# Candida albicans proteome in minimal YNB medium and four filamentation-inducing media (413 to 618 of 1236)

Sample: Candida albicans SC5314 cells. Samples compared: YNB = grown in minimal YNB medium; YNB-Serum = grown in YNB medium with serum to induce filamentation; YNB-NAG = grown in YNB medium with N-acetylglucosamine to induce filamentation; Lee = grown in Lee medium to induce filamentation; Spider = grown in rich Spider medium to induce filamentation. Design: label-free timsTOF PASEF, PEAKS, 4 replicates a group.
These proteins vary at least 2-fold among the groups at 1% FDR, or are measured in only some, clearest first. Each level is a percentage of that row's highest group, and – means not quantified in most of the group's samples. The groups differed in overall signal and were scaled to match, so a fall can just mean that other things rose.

| symbol | description | YNB | YNB-Serum | YNB-NAG | Lee | Spider |
| --- | --- | --- | --- | --- | --- | --- |
| FOX2 | Bifunctional hydroxyacyl-CoA dehydrogenase/enoyl-CoA hydratase | 99 | 28 | 100 | 53 | 44 |
| PMI1 | Mannose-6-phosphate isomerase | 49 | 100 | 68 | 25 | 19 |
| ARF3 | Arf3p | 16 | 100 | 20 | 65 | 37 |
| orf19.12243 | Basic amino acid transporter | 31 | 28 | 100 | 20 | 12 |
| PST3 | NAD(P)H quinone oxidoreductase PST3 | 33 | 100 | 42 | 44 | 23 |
| orf19.11648 | 4-nitrophenylphosphatase | 27 | 100 | 36 | 38 | 16 |
| orf19.11307 | Suppressor of lethality of KEX2 GAS1 double null mutant protein 1 | 10 | 100 | 15 | 35 | 20 |
| RTT102 | Anaphase-promoting complex subunit 13 | 16 | 13 | 28 | 100 | 36 |
| ISN1 | IMP-specific 5'-nucleotidase 1 | 79 | 17 | 72 | 100 | 70 |
| NAT10 | RNA cytidine acetyltransferase | 44 | 21 | 41 | 24 | 100 |
| HSE1 | Class E vacuolar protein-sorting machinery protein HSE1 | 39 | 15 | 39 | 100 | 53 |
| orf19.6731.1 | CsbD family protein | 19 | 100 | 19 | 24 | 18 |
| MDH1 | Malate dehydrogenase, cytoplasmic | 23 | 49 | 33 | 17 | 100 |
| PYC2 | Pyruvate carboxylase | 96 | 21 | 62 | 100 | 37 |
| FAS2 | Fatty acid synthase subunit alpha | 89 | 27 | 100 | 85 | 53 |
| HSP21 | Small heat shock protein 21 | 41 | 18 | 40 | 100 | 42 |
| SMF3 | Putative divalent metal ion transporter | 19 | 97 | 26 | 100 | 42 |
| orf19.11335 | Serine/threonine protein kinase | 21 | 65 | 27 | 100 | 38 |
| RPS8A | Small ribosomal subunit protein eS8 | 100 | 19 | 87 | 56 | 93 |
| NOP12 | Nucleolar protein 12 | 43 | 16 | 42 | 43 | 100 |
| orf19.11851 | Riboflavin kinase | 27 | 100 | 55 | 20 | 12 |
| RPP2A | Ribosomal protein P2A | 93 | 23 | 75 | 68 | 100 |
| orf19.12628 | Mitochondrial 54S ribosomal protein YmL49 | 94 | 21 | 74 | 48 | 100 |
| orf19.9276 | SCP2 domain-containing protein | 46 | 100 | 33 | 90 | 13 |
| SPE3 | Spermidine synthase | 37 | 100 | 47 | 17 | 27 |
| ILV5 | Ketol-acid reductoisomerase, mitochondrial | 36 | 100 | 41 | 30 | 20 |
| orf19.7078 | Uncharacterized protein | 14 | – | 10 | 25 | 100 |
| CPY1 | Carboxypeptidase | 76 | 30 | 37 | 100 | 23 |
| UTP20 | Utp20p | 25 | 23 | 29 | 20 | 100 |
| MRF1 | enoyl-[acyl-carrier-protein] reductase | 55 | 24 | 60 | 100 | 30 |
| orf19.9785 | Aldo_ket_red domain-containing protein | 72 | 100 | 78 | 49 | 18 |
| ARP2 | Actin-related protein 2 | 76 | 21 | 79 | 79 | 100 |
| GPM1 | Phosphoglycerate mutase | 45 | 100 | 43 | 42 | 21 |
| SMT3 | SUMO family protein | 29 | 100 | 57 | 32 | 19 |
| BNA32 | Aminotran_1_2 domain-containing protein | 100 | 63 | 76 | 49 | 22 |
| CPR3 | Peptidyl-prolyl cis-trans isomerase | 23 | 100 | 39 | 31 | 19 |
| CIC1 | Cic1p | 51 | 18 | 32 | 24 | 100 |
| orf19.446.2 | NADH dehydrogenase [ubiquinone] 1 beta subcomplex subunit 7 | 16 | 100 | 23 | 20 | 9 |
| DNM1 | Dynamin-related GTPase | 61 | 14 | 67 | 43 | 100 |
| ARG4 | Arginosuccinase | 28 | 32 | 18 | 100 | 27 |
| orf19.12307 | TRAMP complex RNA-binding subunit | 61 | 15 | 36 | 30 | 100 |
| orf19.8332 | Programmed cell death protein 5 | 31 | 100 | 54 | 39 | 14 |
| orf19.11995 | Gluconokinase | 56 | 89 | 100 | 21 | 29 |
| orf19.7603 | Cytochrome c oxidase assembly factor 6 | 18 | 100 | 20 | 16 | 17 |
| orf19.7197 | Nucleolar complex-associated protein 3 | 31 | 32 | 13 | 28 | 100 |
| PUP3 | Proteasome core particle subunit beta 3 | 79 | 20 | 100 | 88 | 50 |
| LTP1 | acid phosphatase | 23 | 100 | 32 | 36 | 18 |
| orf19.11626 | Glutathione-disulfide reductase | 26 | 21 | 31 | 49 | 100 |
| HIS1 | ATP phosphoribosyltransferase | 58 | 100 | 51 | 45 | 23 |
| DML1 | Protein DML1 | 14 | 100 | 26 | 37 | 21 |
| orf19.7306 | Pyridoxine 4-dehydrogenase | 29 | 100 | 83 | 71 | 20 |
| RPL43A | Large ribosomal subunit protein eL43 | 100 | 22 | 77 | 50 | 93 |
| CAM1-1 | Cam1-1p | 100 | 18 | 83 | 47 | 80 |
| RPL4B | Large ribosomal subunit protein uL4 | 81 | 24 | 73 | 51 | 100 |
| GPX2 | Glutathione peroxidase | 14 | 75 | 91 | 100 | 48 |
| orf19.12058 | Polyamine oxidase | 12 | – | 17 | 12 | 100 |
| CTN3 | Carnitine O-acetyltransferase | 27 | 18 | 31 | 23 | 100 |
| SEC14 | SEC14 cytosolic factor | 53 | 100 | 34 | 45 | 23 |
| orf19.11212 | Protein phosphatase regulator | 100 | 14 | 55 | 85 | 95 |
| GRP2 | Putative NADPH-dependent methylglyoxal reductase GRP2 | 22 | 100 | 27 | 37 | 19 |
| UGP1 | UTP--glucose-1-phosphate uridylyltransferase | 69 | 22 | 85 | 91 | 100 |
| AXL2 | Axl2p | 22 | 100 | 26 | 74 | 16 |
| ASR3 | Asr3p | 20 | 100 | 34 | 51 | 21 |
| orf19.13860 | Probable metalloprotease ARX1 | 100 | 23 | 99 | 92 | 87 |
| orf19.10312 | Pyridoxal phosphate homeostasis protein | 23 | 100 | 29 | 31 | 22 |
| VRP1 | Vrp1p | 21 | 53 | 20 | 31 | 100 |
| EXO70 | Exocyst complex protein EXO70 | 39 | 15 | 39 | 100 | 57 |
| FBA1 | Fructose-bisphosphate aldolase | 35 | 100 | 30 | 28 | 24 |
| orf19.8886 | Fe2OG dioxygenase domain-containing protein | 14 | 100 | 12 | 21 | 17 |
| TIM23 | Mitochondrial import inner membrane translocase subunit TIM23 | 19 | 100 | 32 | 24 | 39 |
| GCA2 | Glucoamylase 1 | 99 | 19 | 100 | 19 | 20 |
| GSH2 | Glutathione synthetase | 23 | 100 | 34 | 63 | 19 |
| NRP1 | Nrp1p | 100 | 15 | 45 | 58 | 47 |
| orf19.11827 | Protein NBA1 | 21 | 29 | 21 | 100 | 19 |
| orf19.5194.1 | Sepiapterin reductase family protein | 16 | 100 | 40 | 36 | 20 |
| IML2 | Inclusion body clearance protein IML2 | 21 | 50 | 12 | 30 | 100 |
| PLD1 | Phospholipase | 100 | 11 | 93 | 61 | 16 |
| VPS52 | Vps52p | 12 | 100 | 28 | 15 | 12 |
| PRE2 | proteasome endopeptidase complex | 80 | 21 | 100 | 96 | 66 |
| orf19.9799 | Mitochondrial 54S ribosomal protein MRPL50 | 49 | 100 | 43 | 21 | 74 |
| SEC24 | Protein transport protein SEC24 | 48 | 21 | 57 | 100 | 62 |
| TRX1 | Thioredoxin | 69 | 100 | 97 | 56 | 13 |
| RNH1 | ribonuclease H | 41 | 100 | 17 | 12 | 9 |
| HOM3 | Aspartokinase | 68 | 25 | 100 | 60 | 22 |
| orf19.13682 | Threonine aldolase | 43 | 100 | 27 | 37 | 13 |
| orf19.11662 | Phosphatase | 46 | 100 | 25 | 15 | – |
| RPP1B | Ribosomal protein P1B | 100 | 24 | 86 | 64 | 96 |
| orf19.12146 | CHCH domain-containing protein | 36 | 82 | 100 | 18 | 12 |
| AHP1 | Thioredoxin peroxidase | 67 | 100 | 69 | 53 | 18 |
| orf19.8079 | TIGR01456 family HAD hydrolase | 47 | 20 | 100 | 51 | 27 |
| TLO16 | Tlo16p | 18 | 100 | 57 | 91 | 48 |
| orf19.7214 | 17-beta-hydroxysteroid dehydrogenase-like protein | 31 | 35 | 23 | 100 | 27 |
| FET34 | Ferroxidase | 21 | 32 | 24 | 100 | 20 |
| AGE2 | Age2p | 45 | 16 | 49 | 67 | 100 |
| RPL19A | Large ribosomal subunit protein eL19 | 86 | 19 | 65 | 46 | 100 |
| RVB1 | RuvB-like helicase 1 | 91 | 18 | 61 | 66 | 100 |
| orf19.7531 | NAD(P)-bd_dom domain-containing protein | 22 | 100 | 69 | 91 | 36 |
| orf19.13881 | Mediator of RNA polymerase II transcription subunit 20 | 19 | 100 | 18 | 29 | 24 |
| LAB5 | Lipoyl synthase, mitochondrial | 68 | 100 | 37 | 20 | 41 |
| RPL21A | Large ribosomal subunit protein eL21 | 78 | 20 | 76 | 47 | 100 |
| SEY1 | Protein SEY1 | 43 | 23 | 45 | 54 | 100 |
| CFT1 | Protein CFT1 | 23 | 100 | 21 | 17 | 12 |
| LYS4 | Homoaconitase, mitochondrial | 100 | 78 | 55 | 20 | 30 |
| VMA2 | V-type proton ATPase subunit B | 84 | 27 | 78 | 100 | 67 |
| PNG1 | Peptide-N(4)-(N-acetyl-beta-glucosaminyl)asparagine amidase | 44 | 17 | 66 | 54 | 100 |
| SLC1 | 1-acyl-sn-glycerol-3-phosphate acyltransferase | 44 | 16 | 80 | 100 | 91 |
| MET10 | Sulfite reductase subunit alpha | 100 | 30 | 48 | 28 | 42 |
| orf19.12358 | ATR homolog | 70 | 23 | 80 | 100 | 77 |
| KEX2 | Kexin | 26 | 100 | 22 | 53 | 29 |
| MLC1 | Mlc1p | 18 | 100 | 35 | 34 | 19 |
| RPS6A | Small ribosomal subunit protein eS6 | 100 | 21 | 86 | 54 | 95 |
| ELP3 | Elongator complex protein 3 | 86 | 21 | 57 | 33 | 100 |
| ACB1 | Long-chain fatty acid transporter | 59 | 67 | 100 | 45 | 17 |
| PRE1 | Proteasome subunit beta | 72 | 21 | 70 | 100 | 34 |
| orf19.10251 | Putative phosphotransferase | 93 | 24 | 46 | 100 | 84 |
| PST1 | NAD(P)H quinone oxidoreductase PST1 | 29 | 100 | 25 | 89 | 18 |
| orf19.6062.3 | MICOS complex subunit MIC19 | 16 | 100 | 11 | 17 | 10 |
| orf19.7131 | TauD domain-containing protein | 100 | 58 | 35 | 15 | 57 |
| RCL1 | rRNA-processing endoribonuclease | 63 | 16 | 52 | 33 | 100 |
| MLS1 | Malate synthase | 100 | 27 | 89 | 70 | 56 |
| RPL24A | Large ribosomal subunit protein eL24 | 100 | 15 | 100 | 86 | 94 |
| GLX3 | Glyoxalase 3 | 48 | 99 | 79 | 100 | 19 |
| RIX7 | Putative AAA family ATPase | 100 | 84 | 20 | 29 | 55 |
| EFR3 | Protein EFR3 | 18 | 22 | 16 | 26 | 100 |
| PRB1 | Prb1p | 33 | 49 | 35 | 100 | 19 |
| PKC1 | protein kinase C | 61 | 19 | 49 | 68 | 100 |
| orf19.10651 | PKS_ER domain-containing protein | 64 | 100 | 79 | 26 | 20 |
| IDP2 | Isocitrate dehydrogenase | 30 | 44 | 59 | 21 | 100 |
| MED19 | Mediator of RNA polymerase II transcription subunit 19 | 35 | 100 | 54 | 14 | 80 |
| orf19.13205 | Protein-arginine N-methyltransferase | 31 | 100 | 55 | 21 | 20 |
| MSH6 | DNA mismatch repair protein | 82 | 18 | 48 | 44 | 100 |
| CAALFM_C701270CA | DNA damage-binding protein CMR1 | 24 | 50 | 14 | 100 | 36 |
| orf19.8423 | Transcriptional regulatory protein | 33 | 100 | 66 | 18 | 40 |
| RUB1 | NEDD8 family protein | 32 | 100 | 99 | 55 | 20 |
| PGM2 | phosphoglucomutase (alpha-D-glucose-1,6-bisphosphate-dependent) | 25 | 100 | 46 | 29 | 29 |
| orf19.7670 | Ca2+:H+ antiporter | 20 | 100 | 22 | 54 | 22 |
| orf19.13678 | NEDD8-activating enzyme E1 regulatory subunit | 22 | 100 | 33 | 77 | 29 |
| CEK1 | Extracellular signal-regulated kinase 1 | 41 | 16 | 100 | 89 | 84 |
| CDR1 | Pleiotropic ABC efflux transporter of multiple drugs CDR1 | 20 | 40 | 26 | 100 | 42 |
| orf19.6596 | S-formylglutathione hydrolase | 39 | 100 | 30 | 38 | 22 |
| YHB5 | nitric oxide dioxygenase | 23 | 70 | 50 | 100 | 95 |
| TIM54 | Mitochondrial import inner membrane translocase subunit TIM54 | 13 | 100 | 15 | 16 | 13 |
| UTP18 | Utp18p | 49 | 20 | 52 | 33 | 100 |
| orf19.8293 | Microtubule-binding protein | 24 | 44 | 25 | 100 | 44 |
| CAALFM_C503700CA | Diphthine methyl ester synthase 2 | 33 | 100 | 51 | 16 | 34 |
| CRN1 | Coronin | 74 | 24 | 50 | 100 | 58 |
| CGT1 | mRNA-capping enzyme subunit alpha | 25 | 100 | 17 | 20 | 20 |
| SER2 | phosphoserine phosphatase | 32 | 100 | 45 | 23 | 16 |
| AIM9 | Altered inheritance of mitochondria protein 9, mitochondrial | 33 | 100 | 40 | 24 | 19 |
| orf19.9974 | Putative mitochondrial 37S ribosomal protein MRPS12 | 63 | 59 | 74 | 22 | 100 |
| orf19.8027 | Mitochondrial 54S ribosomal protein YmL28 | 100 | 30 | 94 | 40 | 89 |
| orf19.7552 | Small-subunit processome | 51 | 50 | 29 | 16 | 100 |
| CYM1 | Presequence protease, mitochondrial | 44 | 100 | 44 | 55 | 17 |
| MAC1 | Metal-binding activator 1 | 17 | 16 | 43 | 77 | 100 |
| TSA1B | Peroxiredoxin TSA1-B | 60 | 29 | 72 | 100 | 61 |
| STI1 | Hsp90 cochaperone | 43 | 23 | 80 | 100 | 59 |
| orf19.9445 | Sedoheptulose-bisphosphatase | 34 | 100 | 50 | 30 | 27 |
| SFH5 | Phosphatidylinositol transfer protein SFH5 | 24 | 100 | 17 | 55 | 38 |
| orf19.13509 | Nuclear localization sequence-binding protein | 100 | 24 | 71 | 42 | 78 |
| PDB1 | Pyruvate dehydrogenase E1 component subunit beta | 100 | 23 | 77 | 81 | 66 |
| orf19.13341 | Ovule protein | 21 | 100 | 66 | 18 | 23 |
| PNP1 | Purine nucleoside phosphorylase | 32 | 100 | 56 | 50 | 24 |
| orf19.10984 | Mitochondrial 37S ribosomal protein RSM23 | 71 | 30 | 67 | 31 | 100 |
| AAT1 | Aspartate transaminase | 24 | 100 | 32 | 39 | 40 |
| orf19.12097 | Nucleoporin nup120 | 100 | 17 | 94 | 30 | 51 |
| LOC1 | 60S ribosomal subunit assembly/export protein LOC1 | 17 | 100 | 12 | 21 | 15 |
| SSB1 | Hsp70 family ATPase | 69 | 27 | 67 | 67 | 100 |
| orf19.2125 | CipC protein | 39 | 74 | 100 | 22 | 19 |
| LTV1 | Ltv1p | 63 | 21 | 52 | 46 | 100 |
| orf19.9803 | CBS domain-containing protein | 34 | 14 | 100 | 69 | 58 |
| RPN2 | 26S proteasome regulatory subunit RPN2 | 100 | 19 | 74 | 31 | 92 |
| orf19.10783 | RWD domain-containing protein | 14 | 100 | 25 | 25 | 33 |
| MRPS9 | Small ribosomal subunit protein uS9m | 80 | 26 | 82 | 36 | 100 |
| RPL10 | Large ribosomal subunit protein uL16 | 88 | 22 | 66 | 46 | 100 |
| HOM2 | Aspartate-semialdehyde dehydrogenase | 48 | 100 | 43 | 52 | 23 |
| orf19.8864 | Myb domain-containing protein | 15 | 100 | 40 | 47 | 22 |
| ADI1 | Acireductone dioxygenase | 44 | 100 | 52 | 26 | 23 |
| orf19.8659 | CinA domain-containing protein | 22 | 100 | 29 | 44 | 25 |
| SCP1 | Scp1p | 25 | 100 | 13 | 23 | 18 |
| APN1 | DNA-(Apurinic or apyrimidinic site) lyase | 66 | 100 | 30 | 12 | 61 |
| LIA1 | Deoxyhypusine hydroxylase | 24 | 100 | 35 | 21 | 27 |
| RHD1 | Beta-mannosyltransferase 2 | 100 | 28 | 27 | 43 | 21 |
| orf19.4952.1 | peptidylprolyl isomerase | 49 | 100 | 41 | 31 | 21 |
| LOS1 | Exportin-T | 89 | 19 | 90 | 61 | 100 |
| MRE11 | Double-strand break repair protein | 16 | 100 | 15 | 25 | 39 |
| orf19.7662 | CID domain-containing protein | 100 | 19 | 69 | 69 | 54 |
| PIL1 | Lipid-binding protein | 77 | 27 | 48 | 100 | 64 |
| orf19.13997 | Arf family guanine nucleotide exchange factor | 19 | 61 | 44 | 78 | 100 |
| RSR1 | Ras family GTPase | 29 | 100 | 29 | 71 | 23 |
| CAALFM_C210720CA | Probable magnesium transporter | 34 | 100 | 19 | 71 | 54 |
| orf19.8981 | Ca(2+)-binding ATP:ADP antiporter | 16 | 100 | 20 | 27 | 40 |
| HRT2 | Sugar phosphate phosphatase | 77 | 100 | 65 | 36 | 23 |
| orf19.8990 | WW domain-containing protein | 20 | 100 | 67 | 36 | 20 |
| TPD3 | Protein phosphatase 2A structural subunit | 25 | 100 | 28 | 23 | 23 |
| GNA1 | Glucosamine 6-phosphate N-acetyltransferase | 22 | 100 | 38 | 36 | 18 |
| REI1 | Rei1p | 100 | 35 | 40 | 24 | 74 |
| orf19.10346 | CAP-Gly domain-containing protein | 23 | 100 | 34 | 20 | 20 |
| orf19.8214 | Nrd1 complex RNA-binding subunit | 100 | 26 | 69 | 70 | 82 |
| orf19.10434 | Genetic interactor of prohibitins 3, mitochondrial | 74 | 22 | 42 | 28 | 100 |
| KGD1 | oxoglutarate dehydrogenase (succinyl-transferring) | 57 | 24 | 76 | 78 | 100 |
| orf19.10953 | RING-type E3 ubiquitin transferase | 75 | 22 | 52 | 42 | 100 |
| orf19.13221 | Ras-GAP domain-containing protein | 19 | 13 | 12 | 100 | 25 |
| orf19.6979 | DUF21-domain-containing protein | 17 | 45 | 27 | 49 | 100 |
| ARO2 | Chorismate synthase | 100 | 20 | 76 | 62 | 47 |
| LEU1 | 3-isopropylmalate dehydratase | 60 | 100 | 69 | 23 | 40 |
| FTH1 | Fth1p | 22 | – | 23 | 100 | 32 |